== Rosette proteome of wild-type Col-0 and rve4/6/8 triple mutant Arabidopsis thaliana at ZT0 and ZT12 ==

Whole rosettes of wild-type Col-0 and of a triple mutant lacking the clock transcription factors REVEILLE 4, 6 and 8 were harvested at two times of day, ZT0 (lights on) and ZT12. RVE8-like proteins are morning-acting activators of evening-phased clock genes such as the PRRs and evening complex components. Their loss lengthens the circadian period and increases leaf area and biomass. Protein levels were measured by label-free data-independent acquisition (BoxCarDIA).

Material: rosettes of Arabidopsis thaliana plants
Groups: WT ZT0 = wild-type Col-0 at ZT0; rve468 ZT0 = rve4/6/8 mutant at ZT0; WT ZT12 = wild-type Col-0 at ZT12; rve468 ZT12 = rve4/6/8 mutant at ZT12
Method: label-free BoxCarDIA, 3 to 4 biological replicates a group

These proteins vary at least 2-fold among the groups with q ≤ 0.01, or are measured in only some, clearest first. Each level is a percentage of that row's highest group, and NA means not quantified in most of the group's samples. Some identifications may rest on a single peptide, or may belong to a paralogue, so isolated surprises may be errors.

AT3G29240 (PPR containing protein (DUF179)) | WT ZT0 = 58, rve468 ZT0 = 100, WT ZT12 = 17, rve468 ZT12 = 19
PBB2 (Proteasome subunit beta type-7-B) | WT ZT0 = 94, rve468 ZT0 = 40, WT ZT12 = 100, rve468 ZT12 = 32
PIP1.4 (Probable aquaporin PIP1-4) | WT ZT0 = 100, rve468 ZT0 = 83, WT ZT12 = 28, rve468 ZT12 = 88
PAA2 (Proteasome subunit alpha type-6-B) | WT ZT0 = 100, rve468 ZT0 = 47, WT ZT12 = 97, rve468 ZT12 = 43
JMJ30 (Lysine-specific demethylase JMJ30) | WT ZT0 = 100, rve468 ZT0 = 43, WT ZT12 = 88, rve468 ZT12 = 38
PCC1/CYSTM8 (Cysteine-rich and transmembrane domain-containing protein PCC1) | WT ZT0 = 31, rve468 ZT0 = 27, WT ZT12 = 100, rve468 ZT12 = 64
ISA3 (Isoamylase 3, chloroplastic) | WT ZT0 = 95, rve468 ZT0 = 45, WT ZT12 = 100, rve468 ZT12 = 41
KIN2 (Stress-induced protein KIN2) | WT ZT0 = 61, rve468 ZT0 = 37, WT ZT12 = 100, rve468 ZT12 = 38
At4g18440 (L-Aspartase-like family protein) | WT ZT0 = 83, rve468 ZT0 = 43, WT ZT12 = 100, rve468 ZT12 = 43
TRX5 (Thioredoxin H5) | WT ZT0 = 42, rve468 ZT0 = 100, WT ZT12 = 44, rve468 ZT12 = 88
PAL1 (Phenylalanine ammonia-lyase 1) | WT ZT0 = 73, rve468 ZT0 = 49, WT ZT12 = 68, rve468 ZT12 = 100

Very few proteins pass the strict significance test across these four conditions. Two 26S proteasome core subunits (PBB2 and PAA2) and the starch-debranching enzyme isoamylase 3 (ISA3) are lower in the mutant at both time points, which fits the proteasome and starch-metabolism phenotypes reported for this mutant. The histone demethylase JMJ30, a known clock-associated protein, is also lower in the mutant at both times, while the cold- and stress-responsive KIN2 peaks in wild type at ZT12.